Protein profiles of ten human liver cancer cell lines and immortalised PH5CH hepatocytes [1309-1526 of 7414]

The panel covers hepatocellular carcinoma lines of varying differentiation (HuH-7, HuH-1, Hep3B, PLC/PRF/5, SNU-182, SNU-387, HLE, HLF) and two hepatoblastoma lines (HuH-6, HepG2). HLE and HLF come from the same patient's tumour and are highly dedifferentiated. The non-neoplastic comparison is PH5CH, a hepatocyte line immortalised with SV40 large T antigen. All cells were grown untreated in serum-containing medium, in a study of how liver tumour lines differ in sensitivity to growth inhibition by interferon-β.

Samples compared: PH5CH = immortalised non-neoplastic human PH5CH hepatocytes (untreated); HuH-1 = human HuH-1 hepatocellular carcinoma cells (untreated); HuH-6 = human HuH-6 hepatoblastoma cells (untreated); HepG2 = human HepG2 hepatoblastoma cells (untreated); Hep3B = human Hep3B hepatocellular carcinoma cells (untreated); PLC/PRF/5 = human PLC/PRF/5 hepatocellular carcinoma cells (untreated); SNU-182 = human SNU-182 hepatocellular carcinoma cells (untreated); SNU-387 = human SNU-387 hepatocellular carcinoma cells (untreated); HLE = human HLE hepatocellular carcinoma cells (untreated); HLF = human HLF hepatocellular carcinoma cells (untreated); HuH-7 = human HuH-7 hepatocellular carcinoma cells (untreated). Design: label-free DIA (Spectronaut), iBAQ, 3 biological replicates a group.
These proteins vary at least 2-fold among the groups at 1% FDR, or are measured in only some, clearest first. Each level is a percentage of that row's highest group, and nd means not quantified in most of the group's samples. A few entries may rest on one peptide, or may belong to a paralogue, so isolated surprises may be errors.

Gene name,Protein name,PH5CH,HuH-1,HuH-6,HepG2,Hep3B,PLC/PRF/5,SNU-182,SNU-387,HLE,HLF,HuH-7
IFIT3,Interferon-induced protein with tetratricopeptide repeats 3,12,1,4,nd,nd,nd,<1,100,3,14,nd
TP53I3,Quinone oxidoreductase PIG3,21,100,94,39,27,55,32,34,62,74,27
BCKDK,Branched-chain alpha-ketoacid dehydrogenase kinase,21,10,17,30,21,34,100,10,41,59,10
DDT,D-dopachrome decarboxylase,19,78,92,37,100,40,13,39,31,39,52
TTC33,Tetratricopeptide repeat protein 33,8,14,16,15,15,32,57,3,nd,5,100
PEX6,Peroxisomal ATPase PEX6,56,nd,5,1,39,100,8,13,nd,5,nd
UFL1,E3 UFM1-protein ligase 1,20,50,32,62,47,99,50,100,39,40,53
IGF2BP3,Insulin-like growth factor 2 mRNA-binding protein 3,32,23,60,91,100,30,97,37,53,54,60
PLAA,Phospholipase A-2-activating protein,45,19,68,25,45,94,100,59,44,48,42
CAP1,Adenylyl cyclase-associated protein 1,28,23,32,20,28,30,23,100,41,44,27
SEPTIN9,Septin-9,34,19,29,30,49,26,35,100,39,43,28
NOVA2,RNA-binding protein Nova-2,15,1,nd,nd,14,1,100,nd,1,3,nd
OBSL1,Obscurin-like protein 1,49,14,65,49,62,20,70,100,67,69,27
KDM2A,Lysine-specific demethylase 2A,35,38,25,20,48,18,13,78,29,29,100
ABHD4,(Lyso)-N-acylphosphatidylethanolamine lipase,6,100,90,56,3,32,56,nd,21,33,43
NENF,Neudesin,27,7,8,4,13,9,42,100,26,12,14
ASPH,Aspartyl/asparaginyl beta-hydroxylase,27,51,45,70,44,45,35,100,12,16,46
ATPAF2,ATP synthase mitochondrial F1 complex assembly factor 2,18,22,31,37,19,20,100,12,8,9,14
CYTH3,Cytohesin-3,50,14,24,10,27,30,100,85,53,41,21
SLC29A2,Equilibrative nucleoside transporter 2,2,15,nd,nd,48,23,nd,nd,3,3,100
WNT5B,Protein Wnt-5b,12,nd,nd,nd,nd,1,3,nd,100,77,nd
ADGRL2,Adhesion G protein-coupled receptor L2,1,34,nd,5,23,64,40,2,39,100,45
CTAG2,Cancer/testis antigen 2,nd,100,<1,<1,nd,49,<1,nd,nd,nd,nd
NF2,Merlin,65,20,17,18,15,16,51,60,92,100,26
ASB9,Ankyrin repeat and SOCS box protein 9,12,20,12,32,33,100,nd,5,50,32,90
ANO6,Anoctamin-6,46,100,69,83,12,99,47,94,53,51,55
PLEKHF1,Pleckstrin homology domain-containing family F member 1,12,13,8,8,7,17,14,100,15,19,nd
USP1,Ubiquitin carboxyl-terminal hydrolase 1,74,28,40,27,25,17,6,23,100,75,29
H6PD,GDH/6PGL endoplasmic bifunctional protein,7,8,8,23,17,17,24,100,8,13,10
ITPKA,Inositol-trisphosphate 3-kinase A,5,55,69,98,100,5,9,4,nd,5,98
LRP2,Low-density lipoprotein receptor-related protein 2,8,4,100,2,<1,58,nd,nd,1,nd,2
LONP1,"Lon protease homolog, mitochondrial",24,68,50,97,100,68,34,35,28,28,46
ECHDC3,"Enoyl-CoA hydratase domain-containing protein 3, mitochondrial",nd,9,nd,nd,57,nd,28,100,nd,nd,14
HMGCS2,"Hydroxymethylglutaryl-CoA synthase, mitochondrial",18,100,20,24,25,19,16,7,12,17,99
DIPK2A,Divergent protein kinase domain 2A,7,16,96,58,100,83,41,12,22,19,94
SELENOH,Selenoprotein H,33,18,27,11,21,31,100,26,18,17,87
SH2D4A,SH2 domain-containing protein 4A,51,21,20,13,65,33,36,26,100,82,53
NCOR2,Nuclear receptor corepressor 2,79,5,18,24,13,6,100,51,54,97,10
RRM1,Ribonucleoside-diphosphate reductase large subunit,90,50,42,31,100,22,36,19,79,82,32
RAB11FIP1,Rab11 family-interacting protein 1,89,63,53,27,28,100,39,57,9,12,62
PRKAR1A,cAMP-dependent protein kinase type I-alpha regulatory subunit,49,21,31,32,80,86,26,100,41,42,39
AKR1A1,Aldo-keto reductase family 1 member A1,41,70,48,59,17,48,21,100,30,31,31
NPC2,NPC intracellular cholesterol transporter 2,20,11,41,32,13,35,41,100,11,10,25
NFKBIE,NF-kappa-B inhibitor epsilon,100,19,5,35,89,53,14,25,40,43,46
SPANXB1,Sperm protein associated with the nucleus on the X chromosome B1,nd,1,nd,nd,nd,nd,<1,5,nd,100,nd
LARP6,La-related protein 6,50,nd,5,<1,1,nd,47,100,6,3,19
MBLAC2,Acyl-coenzyme A thioesterase MBLAC2,30,52,7,68,18,26,81,44,100,86,27
RGL2,Ral guanine nucleotide dissociation stimulator-like 2,77,4,5,39,71,19,90,82,100,95,12
SNX9,Sorting nexin-9,17,23,37,36,16,65,89,100,75,58,44
THEM4,Acyl-coenzyme A thioesterase THEM4,12,100,30,18,25,22,73,8,11,18,27
ZNF629,Zinc finger protein 629,45,21,4,38,56,17,100,6,42,31,11
SEPTIN10,Septin-10,42,22,28,13,62,28,32,100,36,45,24
TSC2,Tuberin,90,44,59,38,48,12,83,92,100,97,52
GNAO1,Guanine nucleotide-binding protein G(o) subunit alpha,nd,nd,nd,nd,nd,nd,1,100,nd,nd,nd
PTPRM,Receptor-type tyrosine-protein phosphatase mu,14,5,59,30,24,36,100,84,61,72,32
RMI2,RecQ-mediated genome instability protein 2,60,23,45,100,68,4,35,19,78,93,28
ACOT7,Cytosolic acyl coenzyme A thioester hydrolase,53,23,69,30,20,45,69,100,57,58,57
DDX52,Probable ATP-dependent RNA helicase DDX52,38,100,92,72,50,75,64,14,60,58,44
PSIP1,PC4 and SFRS1-interacting protein,100,13,37,40,75,24,81,59,53,74,53
INPP5F,Phosphatidylinositide phosphatase SAC2,47,6,39,48,28,59,41,100,41,30,34
ANK1,Ankyrin-1,85,1,100,<1,<1,nd,1,9,16,4,2
EHD1,EH domain-containing protein 1,100,23,23,23,27,22,37,77,49,51,23
RELN,Reelin,<1,nd,nd,76,47,100,nd,1,nd,nd,49
CTNNAL1,Alpha-catulin,53,39,69,77,100,13,27,78,30,29,71
FTCD,Formimidoyltransferase-cyclodeaminase,6,10,49,100,19,9,5,<1,18,7,18
RAB3B,Ras-related protein Rab-3B,100,58,68,4,51,17,25,17,38,71,56
CAPNS1,Calpain small subunit 1,35,20,26,15,35,33,45,100,40,46,13
DCP1B,mRNA-decapping enzyme 1B,20,6,100,56,23,6,35,21,40,49,53
MTCH1,Mitochondrial carrier homolog 1,26,23,28,38,18,39,100,79,22,20,21
GLI2,Zinc finger protein GLI2,58,nd,nd,1,nd,nd,67,100,39,51,nd
SRPRA,Signal recognition particle receptor subunit alpha,19,45,48,37,46,100,57,25,63,66,43
ENO1,Alpha-enolase,32,46,40,29,20,33,24,100,50,44,25
HMGN5,High mobility group nucleosome-binding domain-containing protein 5,19,100,nd,nd,17,47,nd,nd,5,3,nd
ABHD15,Protein ABHD15,nd,100,10,73,67,78,nd,17,nd,nd,5
FAM111A,Serine protease FAM111A,46,35,5,3,10,47,nd,21,100,96,7
ARHGDIA,Rho GDP-dissociation inhibitor 1,30,29,17,31,25,28,34,100,30,33,32
DHX30,ATP-dependent RNA helicase DHX30,55,100,57,63,47,57,48,16,66,52,63
ASNS,Asparagine synthetase [glutamine-hydrolyzing],9,19,54,33,39,100,23,10,19,29,29
PI4KA,Phosphatidylinositol 4-kinase alpha,23,9,35,26,35,22,100,65,17,18,36
CORO1A,Coronin-1A,51,2,10,57,34,17,100,12,33,20,29
CARS2,"Probable cysteine--tRNA ligase, mitochondrial",29,35,73,100,62,85,81,90,<1,11,25
EHBP1,EH domain-binding protein 1,20,16,95,100,34,85,40,37,24,24,39
ZEB2,Zinc finger E-box-binding homeobox 2,88,18,8,9,10,21,18,67,100,90,18
APLP2,Amyloid beta precursor like protein 2,12,44,66,94,21,100,24,14,40,59,93
NIPSNAP1,Protein NipSnap homolog 1,16,51,41,100,64,44,47,11,16,29,87
MYDGF,Myeloid-derived growth factor,20,23,31,41,100,90,22,69,22,21,51
TRIM65,E3 ubiquitin-protein ligase TRIM65,53,43,39,27,29,82,100,27,94,57,7
ACSF3,"Malonate--CoA ligase ACSF3, mitochondrial",25,39,8,100,58,26,49,7,4,12,4
SLC20A1,Sodium-dependent phosphate transporter 1,99,1,100,30,25,24,45,45,43,44,70
RANGRF,Ran guanine nucleotide release factor,100,3,8,3,19,7,15,45,50,20,30
YDJC,Carbohydrate deacetylase,nd,nd,9,1,7,nd,100,nd,nd,nd,nd
STRN,Striatin,63,53,60,49,22,97,100,90,89,90,28
PYGB,"Glycogen phosphorylase, brain form",42,21,43,41,20,16,34,100,49,56,34
SKA1,SKA complex subunit 1,48,15,100,7,24,13,6,20,49,51,38
ACTN4,Alpha-actinin-4,33,28,34,52,53,23,72,100,42,47,73
EFHD2,EF-hand domain-containing protein D2,40,18,79,19,15,18,20,100,33,49,15
LAP3,Cytosol aminopeptidase,38,20,39,74,57,66,41,37,55,53,100
VAMP2,Vesicle-associated membrane protein 2,34,15,20,21,10,25,19,100,31,30,19
PRORP,Mitochondrial ribonuclease P catalytic subunit,37,22,35,100,46,47,21,5,18,24,34
ARHGAP26,Rho GTPase-activating protein 26,10,8,34,27,1,9,nd,50,100,99,nd
NLRP7,"NACHT, LRR and PYD domains-containing protein 7",17,34,100,nd,nd,87,nd,nd,nd,8,nd
OTUD7B,OTU domain-containing protein 7B,22,100,20,18,68,64,55,16,32,39,50
PNMA1,Paraneoplastic antigen Ma1,19,nd,nd,7,10,nd,71,100,82,80,3
EPB41L2,Band 4.1-like protein 2,27,22,18,39,59,63,19,100,37,47,85
SLC4A4,Electrogenic sodium bicarbonate cotransporter 1,nd,50,<1,nd,100,89,nd,nd,14,65,26
PISD,"Phosphatidylserine decarboxylase proenzyme, mitochondrial",12,17,100,60,60,24,7,19,17,14,27
PIP5K1C,Phosphatidylinositol 4-phosphate 5-kinase type-1 gamma,nd,4,1,<1,8,1,100,19,nd,3,2
PKLR,Pyruvate kinase PKLR,35,46,20,19,23,60,23,100,29,27,32
QDPR,Dihydropteridine reductase,22,28,72,100,56,67,60,38,68,67,95
MAGEC2,Melanoma-associated antigen C2,nd,nd,nd,nd,nd,<1,nd,nd,nd,100,4
GRAMD1A,Protein Aster-A,17,3,48,29,5,67,100,23,4,5,19
MAN2A1,Alpha-mannosidase 2,18,69,100,76,19,13,15,38,22,26,64
TRPC4AP,Short transient receptor potential channel 4-associated protein,7,44,55,100,8,9,57,10,34,20,41
LTA4H,Leukotriene A-4 hydrolase,22,45,27,36,21,100,47,33,45,49,20
SUMF1,Formylglycine-generating enzyme,14,4,54,24,100,23,40,5,30,14,19
TXN,Thioredoxin,28,100,20,31,16,27,27,84,17,14,30
ERRFI1,ERBB receptor feedback inhibitor 1,2,18,22,17,8,21,3,36,46,100,16
RABEP2,Rab GTPase-binding effector protein 2,76,25,10,40,89,29,18,100,43,37,31
TIMP1,Metalloproteinase inhibitor 1,20,nd,26,9,nd,8,32,100,71,63,nd
AGL,Glycogen debranching enzyme,23,100,78,32,27,51,37,27,17,13,54
LGALS2,Galectin-2,nd,nd,100,12,nd,nd,nd,nd,nd,nd,4
PLEKHA7,Pleckstrin homology domain-containing family A member 7,15,52,35,76,100,16,<1,2,3,3,4
OIP5,Protein Mis18-beta,69,22,94,8,51,61,13,7,76,100,60
LUM,Lumican,57,37,15,9,29,4,100,81,13,12,36
ASPHD1,Aspartate beta-hydroxylase domain-containing protein 1,34,41,nd,56,nd,28,100,nd,1,nd,nd
HPDL,4-hydroxyphenylpyruvate dioxygenase-like protein,7,100,nd,nd,nd,nd,4,<1,nd,nd,<1
TMX3,Protein disulfide-isomerase TMX3,38,16,29,39,24,47,34,73,89,100,39
NT5C3A,Cytosolic 5'-nucleotidase 3A,30,100,18,27,17,79,24,23,26,30,20
CHCHD2,Coiled-coil-helix-coiled-coil-helix domain-containing protein 2,40,69,100,33,96,88,64,13,27,29,62
RFC1,Replication factor C subunit 1,72,29,25,52,100,30,27,15,57,57,28
CAP2,Adenylyl cyclase-associated protein 2,76,69,20,42,54,66,72,100,84,98,51
GSDME,Gasdermin-E,41,35,46,94,53,nd,100,77,82,83,24
RNASEH1,Ribonuclease H1,23,100,37,76,24,68,55,1,27,43,28
GOLIM4,Golgi integral membrane protein 4,47,34,36,39,76,19,39,100,16,20,52
ETNPPL,Ethanolamine-phosphate phospho-lyase,64,30,34,27,32,11,27,82,19,18,100
ATP6AP2,Renin receptor,32,100,76,38,13,58,58,58,47,57,26
ACADSB,"Short/branched chain specific acyl-CoA dehydrogenase, mitochondrial",5,15,9,100,11,21,10,11,10,10,39
AFAP1L2,Actin filament-associated protein 1-like 2,9,nd,nd,nd,nd,nd,3,50,100,93,nd
MACROD1,ADP-ribose glycohydrolase MACROD1,40,46,34,100,38,29,22,65,13,20,10
CAPN7,Calpain-7,17,44,27,40,40,33,56,100,27,21,55
PROS1,Vitamin K-dependent protein S,16,72,27,38,53,41,5,7,3,5,100
CCS,Copper chaperone for superoxide dismutase,18,15,12,12,30,14,18,100,22,16,81
FMO5,Flavin-containing monooxygenase 5,2,38,4,100,12,67,2,5,3,6,5
UTRN,Utrophin,42,10,47,100,57,60,30,89,39,77,77
SLC4A7,Sodium bicarbonate cotransporter 3,22,20,9,24,18,37,21,10,100,95,35
TCEAL3,Transcription elongation factor A protein-like 3,100,nd,nd,nd,3,23,nd,52,nd,nd,<1
CSDC2,Cold shock domain-containing protein C2,nd,nd,1,nd,nd,nd,100,nd,31,19,nd
TK1,"Thymidine kinase, cytosolic",59,20,33,12,27,14,9,16,100,47,20
UGT1A1,UDP-glucuronosyltransferase 1A1,nd,100,nd,nd,nd,<1,nd,nd,nd,nd,nd
SPRY2,Protein sprouty homolog 2,27,nd,2,nd,nd,nd,14,100,nd,nd,18
CTSS,Cathepsin S,2,4,nd,nd,<1,100,nd,nd,nd,nd,33
ATP9A,Probable phospholipid-transporting ATPase IIA,5,41,61,49,72,57,100,47,40,nd,64
PBRM1,Protein polybromo-1,90,86,96,64,70,8,79,34,43,27,100
MAP7D2,MAP7 domain-containing protein 2,16,19,12,42,12,26,100,17,6,7,41
ARVCF,Splicing regulator ARVCF,10,6,14,32,36,nd,100,5,5,7,26
HPRT1,Hypoxanthine-guanine phosphoribosyltransferase,66,39,49,33,19,96,42,100,97,66,12
SHMT1,"Serine hydroxymethyltransferase, cytosolic",22,99,34,40,100,27,88,25,33,31,26
PDZRN3,E3 ubiquitin-protein ligase PDZRN3,nd,nd,100,nd,<1,nd,32,nd,nd,nd,nd
MME,Neprilysin,nd,3,3,2,nd,2,20,8,100,22,<1
MGST1,Microsomal glutathione S-transferase 1,2,100,39,57,42,71,1,59,18,22,24
IMPA2,Inositol monophosphatase 2,11,100,42,24,14,17,31,31,19,25,53
FRG1,Protein FRG1,57,62,55,50,36,27,16,23,100,96,28
ABCC1,Multidrug resistance-associated protein 1,51,41,24,100,22,24,46,40,22,53,4
PPID,Peptidyl-prolyl cis-trans isomerase D,59,45,100,77,60,54,21,40,79,76,71
FLNA,Filamin-A,33,10,28,17,17,9,48,100,26,53,17
UNC13D,Protein unc-13 homolog D,19,nd,nd,15,<1,nd,100,<1,<1,nd,nd
BOLA1,BolA-like protein 1,84,95,45,8,100,32,99,61,10,13,54
TRNT1,"CCA tRNA nucleotidyltransferase 1, mitochondrial",32,40,37,37,42,14,100,11,26,17,19
LTBP1,Latent-transforming growth factor beta-binding protein 1,nd,nd,20,nd,<1,5,79,100,nd,nd,nd
TOMM34,Mitochondrial import receptor subunit TOM34,40,39,100,45,22,23,23,20,39,39,34
ANKRD30B,Ankyrin repeat domain-containing protein 30B,19,58,77,36,58,37,100,nd,nd,4,59
ITM2B,Integral membrane protein 2B,5,12,15,10,1,100,5,12,8,12,62
PTGES,Prostaglandin E synthase,2,nd,nd,nd,nd,7,100,nd,2,nd,nd
CENPO,Centromere protein O,59,50,100,34,25,3,34,19,71,65,27
KLC2,Kinesin light chain 2,63,28,17,22,29,28,27,100,36,34,65
PHLDB2,Pleckstrin homology-like domain family B member 2,66,6,36,28,39,nd,61,100,28,17,65
LRP8,Low-density lipoprotein receptor-related protein 8,38,77,39,23,nd,100,24,94,15,5,21
RRP1B,Ribosomal RNA processing protein 1 homolog B,88,63,88,74,60,100,87,12,46,65,49
SGTB,Small glutamine-rich tetratricopeptide repeat-containing protein beta,36,22,19,29,12,8,69,100,52,35,53
NAA16,"N-alpha-acetyltransferase 16, NatA auxiliary subunit",87,68,2,93,100,90,23,27,97,88,83
NTPCR,Cancer-related nucleoside-triphosphatase,17,50,93,51,91,53,100,49,58,73,30
SDS,L-serine dehydratase/L-threonine deaminase,nd,nd,nd,nd,nd,100,nd,nd,nd,nd,1
PXDN,Peroxidasin homolog,28,nd,2,5,2,2,100,nd,nd,5,1
CHEK1,Serine/threonine-protein kinase Chk1,12,100,15,25,48,43,7,14,46,22,38
IGSF3,Immunoglobulin superfamily member 3,3,25,56,nd,12,100,7,3,7,2,26
UXS1,UDP-glucuronic acid decarboxylase 1,15,12,40,42,100,20,13,32,13,11,40
MPC2,Mitochondrial pyruvate carrier 2,8,68,17,51,100,52,25,20,5,9,75
ALCAM,CD166 antigen,100,8,nd,9,48,71,64,52,60,29,24
SYTL2,Synaptotagmin-like protein 2,nd,5,100,nd,nd,nd,18,nd,nd,2,nd
PUS1,Pseudouridylate synthase 1 homolog,18,100,44,51,22,55,12,11,14,20,20
PLP1,Myelin proteolipid protein,3,nd,100,nd,nd,nd,nd,nd,<1,nd,nd
FOCAD,Focadhesin,39,10,42,100,53,41,95,67,38,41,48
USE1,Vesicle transport protein USE1,39,58,17,32,30,29,52,100,25,30,68
KIF7,Kinesin-like protein KIF7,40,25,100,53,26,2,49,52,21,13,39
NUF2,Kinetochore protein Nuf2,77,54,38,6,45,28,54,99,72,100,38
PLA2G4A,Cytosolic phospholipase A2,7,3,97,6,16,<1,100,4,13,25,52
NT5E,5'-nucleotidase,3,9,nd,3,7,6,<1,100,7,12,7
COBLL1,Cordon-bleu protein-like 1,18,41,27,83,100,19,83,4,17,20,52
MEAK7,MTOR-associated protein MEAK7,40,32,43,37,10,35,55,24,60,100,19
MTHFD1L,"Monofunctional C1-tetrahydrofolate synthase, mitochondrial",44,33,48,85,35,54,100,47,21,23,45
MBOAT7,Membrane-bound acylglycerophosphatidylinositol O-acyltransferase MBOAT7,47,30,55,25,21,50,44,100,53,78,9
LNX1,E3 ubiquitin-protein ligase LNX,nd,nd,57,nd,100,nd,nd,nd,nd,nd,2
MIF4GD,MIF4G domain-containing protein,52,24,34,60,21,63,69,62,81,100,10
IGFBP3,Insulin-like growth factor-binding protein 3,16,16,nd,1,19,28,56,27,73,100,3
RDX,Radixin,36,35,51,14,19,37,100,71,29,36,24
CDC42EP2,Cdc42 effector protein 2,100,5,39,2,8,nd,48,50,24,13,7
SLBP,Histone RNA hairpin-binding protein,65,31,51,43,58,26,19,17,100,85,65
RAB23,Ras-related protein Rab-23,32,16,25,21,14,25,29,100,31,32,27
TXN2,"Thioredoxin, mitochondrial",22,55,62,58,100,31,29,<1,36,41,35
SURF2,Surfeit locus protein 2,44,100,42,8,46,60,13,12,82,84,75
ARMC9,LisH domain-containing protein ARMC9,48,nd,16,21,2,9,63,72,25,100,8
ATP11A,Phospholipid-transporting ATPase IH,19,27,100,82,100,85,76,81,18,5,50
CENPU,Centromere protein U,100,27,60,28,42,9,5,35,84,78,23
WDR77,Methylosome protein WDR77,41,80,52,100,50,23,45,39,96,94,57
UNC93B1,Protein unc-93 homolog B1,28,15,31,13,16,29,8,100,nd,16,22
TSFM,"Elongation factor Ts, mitochondrial",44,100,59,80,54,80,35,19,43,41,42
CA5A,"Carbonic anhydrase 5A, mitochondrial",nd,nd,nd,100,nd,nd,nd,nd,nd,nd,2
GJA1,Gap junction alpha-1 protein,53,nd,20,nd,14,15,24,4,43,42,100